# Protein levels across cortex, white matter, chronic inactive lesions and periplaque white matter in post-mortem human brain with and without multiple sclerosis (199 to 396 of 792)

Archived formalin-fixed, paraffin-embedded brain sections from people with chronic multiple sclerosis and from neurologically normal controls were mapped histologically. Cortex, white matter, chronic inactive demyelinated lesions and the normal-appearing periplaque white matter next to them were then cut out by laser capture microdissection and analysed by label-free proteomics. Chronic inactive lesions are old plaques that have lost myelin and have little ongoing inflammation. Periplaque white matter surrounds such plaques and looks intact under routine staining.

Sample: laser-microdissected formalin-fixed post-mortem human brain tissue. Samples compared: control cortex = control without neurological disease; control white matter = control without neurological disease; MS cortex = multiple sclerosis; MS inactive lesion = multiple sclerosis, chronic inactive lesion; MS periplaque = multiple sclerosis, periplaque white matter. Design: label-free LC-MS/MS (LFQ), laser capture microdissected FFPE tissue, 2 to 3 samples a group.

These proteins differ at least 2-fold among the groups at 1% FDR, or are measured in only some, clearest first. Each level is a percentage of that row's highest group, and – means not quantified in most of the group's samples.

| Symbol | control cortex | control white matter | MS cortex | MS inactive lesion | MS periplaque |
| --- | --- | --- | --- | --- | --- |
| LMNA | 16 | 72 | 21 | 75 | 100 |
| AVL9 | 98 | 12 | 100 | – | 11 |
| IGHA1 | 9 | 12 | 16 | 100 | 59 |
| CADPS | 96 | 15 | 100 | 5 | 19 |
| HIP1 | 5 | 100 | 5 | 5 | 68 |
| PHGDH | 16 | 68 | 14 | 100 | 48 |
| SERPINB6 | 13 | 43 | 13 | 100 | 53 |
| RAB3C | 100 | 8 | 85 | – | – |
| ADH5 | 15 | 27 | 15 | 100 | 42 |
| TOM1 | 86 | 40 | 100 | 10 | 64 |
| IGKC | 8 | 5 | 15 | 100 | 53 |
| PALS2 | 100 | 13 | 95 | 38 | 9 |
| SORD | 11 | 31 | 11 | 100 | 35 |
| HTRA2 | 100 | 15 | 71 | 5 | – |
| COTL1 | 14 | 43 | 14 | 100 | 34 |
| GSTM1/GSTM4 | 12 | 15 | 30 | 100 | 51 |
| CBR3 | 17 | 62 | 17 | 100 | 61 |
| GNAZ | 100 | 46 | 92 | 5 | 51 |
| CACNA2D1 | 81 | 63 | 100 | 10 | 19 |
| GNAI1 | 60 | 100 | 57 | 13 | 51 |
| SLC1A4 | 100 | 6 | 52 | – | 17 |
| SLC2A3/SLC2A14 | 100 | 32 | 87 | 9 | 26 |
| CSRP1 | 15 | 88 | 15 | 100 | 58 |
| GNG12 | 16 | 57 | 16 | 100 | 56 |
| GALK1 | 13 | 36 | 16 | 100 | 44 |
| PPP2R5E | 100 | 50 | 100 | 15 | 37 |
| ANXA5 | 15 | 44 | 15 | 100 | 76 |
| NEFH | 9 | 46 | 10 | 100 | 65 |
| RELCH | 68 | 16 | 100 | – | 5 |
| SPTLC2/SPTLC3 | 8 | 26 | 9 | 100 | 37 |
| RCN2 | 100 | 13 | 87 | – | 7 |
| PGM3 | 17 | 45 | 18 | 100 | 63 |
| CFL2 | 15 | 100 | 19 | 36 | 56 |
| ITGB1 | 15 | 57 | 12 | 100 | 77 |
| CA2 | 22 | 100 | 16 | 62 | 61 |
| MAL2 | 97 | 29 | 100 | 11 | 24 |
| GLUL | 100 | 32 | 90 | 14 | 28 |
| VCL | 15 | 26 | 15 | 100 | 35 |
| H1-5 | 17 | 98 | 18 | 55 | 100 |
| CAMSAP3 | 72 | 19 | 100 | – | 7 |
| DAAM2 | 13 | 70 | 6 | 19 | 100 |
| GYG1 | 17 | 23 | 17 | 100 | 47 |
| SEPTIN6 | 100 | 11 | 93 | – | – |
| RYR2 | 84 | 10 | 100 | 13 | 7 |
| CTBP1 | 94 | 30 | 100 | 20 | 22 |
| SLC25A22 | 97 | 35 | 100 | 9 | 24 |
| IGSF21 | 100 | 10 | 68 | 12 | 7 |
| JAM3 | 14 | 100 | 17 | 32 | 57 |
| OGDHL | 96 | 6 | 100 | 5 | 25 |
| SCG2 | 100 | 19 | 94 | – | 12 |
| BBOX1 | 9 | 25 | 9 | 100 | 36 |
| PRKAR2B | 84 | 28 | 100 | 21 | 27 |
| ABLIM2 | 73 | 9 | 100 | 10 | 8 |
| BASP1 | 100 | 52 | 88 | 12 | 28 |
| PPFIA3 | 93 | 32 | 100 | 17 | 22 |
| RDX | 19 | 88 | 19 | 100 | 74 |
| PRDX6 | 16 | 27 | 14 | 100 | 40 |
| NT5DC3 | 100 | 15 | 93 | – | – |
| RAPGEF2 | 77 | 26 | 100 | 7 | 34 |
| WDR13 | 100 | 35 | 91 | 15 | 38 |
| STXBP6 | 17 | 100 | 16 | 15 | 76 |
| QKI | 18 | 100 | 19 | 61 | 91 |
| CAPNS1 | 19 | 31 | 18 | 100 | 41 |
| ATP2A2 | 88 | 32 | 100 | 19 | 29 |
| TLN1 | 19 | 52 | 22 | 100 | 56 |
| GNA13 | 22 | 69 | 19 | 100 | 76 |
| NUDT5 | 20 | 73 | 16 | 100 | 79 |
| AHNAK | 8 | 24 | 13 | 100 | 30 |
| ME3 | 95 | 24 | 100 | 12 | 17 |
| PRKACA | 100 | 32 | 100 | 16 | 44 |
| SARS2 | 82 | 10 | 100 | – | 14 |
| TPPP | 93 | 100 | 74 | 20 | 66 |
| SLC12A2 | 36 | 93 | 33 | 17 | 100 |
| GLS | 100 | 27 | 95 | 11 | 19 |
| PADI2 | 18 | 100 | 14 | 67 | 95 |
| NHERF2 | 15 | 34 | 16 | 100 | 31 |
| SLC44A2 | 19 | 55 | 16 | 100 | 70 |
| LGALS3 | 17 | 16 | 25 | 100 | 54 |
| RP2 | 19 | 97 | 32 | 100 | 98 |
| ABHD14B | 21 | 22 | 17 | 100 | 36 |
| ALDH7A1 | 21 | 68 | 20 | 100 | 59 |
| IARS2 | 100 | 13 | 92 | 31 | 40 |
| PTGR2 | – | 19 | 6 | 100 | 23 |
| NPTN | 100 | 23 | 84 | 20 | 22 |
| CADM1 | 100 | 13 | 43 | – | 21 |
| IGHV3-7/IGHV3-21/IGHV3-48/… | – | 8 | 6 | 100 | 30 |
| IGHG3 | 12 | 23 | 7 | 100 | 61 |
| CAMK2A | 100 | 75 | 99 | 17 | 33 |
| ATP5PF | 90 | 10 | 100 | 18 | 15 |
| DNM1L | 95 | 43 | 100 | 14 | 35 |
| SLC14A1 | 6 | 16 | – | 100 | 9 |
| ESD | 20 | 41 | 22 | 100 | 41 |
| RAP1A | 17 | 100 | 18 | 44 | 61 |
| RIMS1 | 69 | – | 100 | – | 11 |
| HSPA12B | 93 | 40 | 100 | 15 | 64 |
| PTGDS | 21 | 100 | 16 | 59 | 65 |
| AMPH | 100 | 51 | 93 | 12 | 34 |
| PRDX1 | 19 | 41 | 21 | 100 | 57 |
| GPT | 27 | 7 | 18 | 100 | 52 |
| EPB41L2 | 20 | 94 | 23 | 74 | 100 |
| COX6B1 | 100 | 28 | 89 | 11 | 20 |
| H1-2 | 17 | 62 | 22 | 63 | 100 |
| LAP3 | 16 | 53 | 16 | 100 | 54 |
| MBP | 11 | 100 | 8 | 13 | 94 |
| IQGAP1 | 23 | 98 | 18 | 60 | 100 |
| LHPP | 17 | 48 | 18 | 100 | 49 |
| FABP5 | 14 | 47 | 17 | 100 | 45 |
| ITSN1 | 37 | 9 | 100 | 11 | 17 |
| TUBB8/TUBB8B | 65 | 100 | 53 | 14 | 60 |
| NCEH1 | 100 | 26 | 98 | 11 | 30 |
| NEBL | 30 | 8 | 30 | 100 | 27 |
| SUGP2 | 12 | 21 | 11 | 100 | 47 |
| NDUFA4 | 84 | 21 | 100 | 22 | 12 |
| SRI | 20 | 37 | 24 | 100 | 42 |
| RTN4 | 37 | 100 | 45 | 17 | 56 |
| GNG7 | 28 | 100 | 24 | 16 | 49 |
| DNAJC6 | 92 | 65 | 100 | 11 | 52 |
| SLC8A1 | 100 | 22 | 71 | 16 | 15 |
| CPPED1 | 21 | 100 | 20 | 51 | 100 |
| STOML2 | 100 | 30 | 62 | 16 | 25 |
| HTATIP2 | – | 95 | 10 | – | 100 |
| STX1A | 95 | 34 | 100 | 13 | 23 |
| RAB4B | 89 | 71 | 100 | 11 | 69 |
| ICAM1 | 12 | – | 12 | 100 | 50 |
| ALAD | 24 | 76 | 21 | 100 | 90 |
| CPE | 100 | 30 | 98 | 40 | 17 |
| GPD1 | 14 | 100 | 12 | 66 | 62 |
| EEF1A2 | 100 | 53 | 99 | 10 | 36 |
| CKMT1A | 100 | 34 | 82 | 14 | 21 |
| H3-3A/H3C15/H3-4/… | 21 | 59 | 25 | 47 | 100 |
| HPCA | 98 | 100 | 95 | 15 | 46 |
| PRKCG | 68 | 100 | 67 | 9 | 29 |
| PAXX | – | 32 | 14 | 100 | 27 |
| TF | 18 | 80 | 14 | 100 | 93 |
| SHTN1 | 27 | 100 | 27 | 16 | 91 |
| STXBP1 | 99 | 40 | 100 | 16 | 27 |
| ENDOD1 | 28 | 91 | 24 | 38 | 100 |
| PALLD | 12 | 100 | 11 | 85 | 76 |
| NEGR1 | 100 | 35 | 99 | 9 | 28 |
| RGS7 | 100 | 17 | 99 | – | 15 |
| NEK7/NEK6 | – | 33 | 14 | 100 | 39 |
| H1-4 | 15 | 66 | 18 | 47 | 100 |
| MGLL | 100 | 11 | 99 | – | 23 |
| VAT1 | 24 | 95 | 17 | 93 | 100 |
| PLCD3 | 17 | 33 | 11 | 100 | 30 |
| IQSEC1 | 90 | 49 | 100 | 13 | 33 |
| CRACDL | 100 | 10 | 50 | 11 | 11 |
| CLTC | 100 | 41 | 96 | 23 | 40 |
| NUMBL | 84 | 20 | 100 | – | 13 |
| DPYSL3 | 22 | 39 | 22 | 100 | 41 |
| DOCK5 | – | 98 | 11 | 100 | 69 |
| CNN3 | 8 | 11 | 10 | 100 | 43 |
| DPP10 | 100 | 18 | 94 | – | 9 |
| LGALS1 | 26 | 51 | 22 | 94 | 100 |
| CBR1 | 22 | 99 | 24 | 65 | 100 |
| NDUFA10 | 100 | 39 | 95 | 18 | 30 |
| ATP6V1F | 100 | 55 | 99 | 10 | 46 |
| ARHGEF6 | – | 25 | 14 | 100 | 23 |
| NRXN1 | 72 | 14 | 100 | – | – |
| CADM2 | 100 | 63 | 100 | 11 | 29 |
| AP3B2 | 93 | 26 | 100 | 17 | 16 |
| FBXO41 | 82 | 10 | 100 | – | – |
| CLVS2 | 84 | 30 | 100 | 16 | 21 |
| ACYP2 | 21 | 47 | 20 | 100 | 52 |
| STK32C | 100 | 44 | 80 | – | 12 |
| SUPV3L1 | 13 | 23 | 12 | 100 | 25 |
| YES1 | 17 | 78 | 17 | 65 | 100 |
| THY1 | 100 | 57 | 76 | 9 | 40 |
| PACSIN1 | 94 | 51 | 100 | 14 | 33 |
| MAOB | 17 | 18 | 20 | 100 | 52 |
| CHCHD6 | 100 | 16 | 93 | 18 | 10 |
| HEPACAM | 18 | 35 | 21 | 100 | 42 |
| ATP2B2 | 97 | 26 | 100 | 24 | 23 |
| MLF2 | 82 | 32 | 100 | 13 | 23 |
| PTGES2 | 78 | 24 | 100 | 14 | 15 |
| SH3GL2 | 87 | 33 | 100 | 23 | 30 |
| ARHGDIB | 20 | 72 | 19 | 100 | 82 |
| EIF4E | 10 | 23 | 20 | 100 | 21 |
| NDUFA13 | 100 | 38 | 95 | 19 | 41 |
| SERPINB1 | 24 | 92 | 19 | 100 | 95 |
| ALDH9A1 | 18 | 37 | 19 | 100 | 50 |
| PSPH | 22 | 43 | 24 | 100 | 59 |
| AGK | 79 | 24 | 100 | 26 | 13 |
| STAT3 | 13 | 23 | 22 | 100 | 45 |
| NDUFA12 | 100 | 47 | 86 | 14 | 29 |
| H2BC12L/H2BC4/H2BC12/… | 27 | 78 | 27 | 65 | 100 |
| SVIP | 59 | 92 | 69 | 23 | 100 |
| TOMM22 | 91 | 14 | 100 | – | – |
| AGAP2 | 100 | 26 | 100 | 15 | 14 |
| MTMR10 | 11 | 58 | – | 30 | 100 |
| PNP | 17 | 48 | 13 | 100 | 46 |
| EPHX2 | 19 | 17 | 10 | 100 | 37 |
| CELF2/CELF1 | 47 | 17 | 100 | – | 17 |
| NCAN | 72 | 100 | 71 | 19 | 49 |
| LETM1 | 100 | 24 | 93 | 14 | 25 |
| CYCS | 100 | 39 | 98 | 19 | 34 |
| CA4 | 88 | 25 | 100 | – | 13 |
| PRKAR1A | 23 | 74 | 24 | 100 | 69 |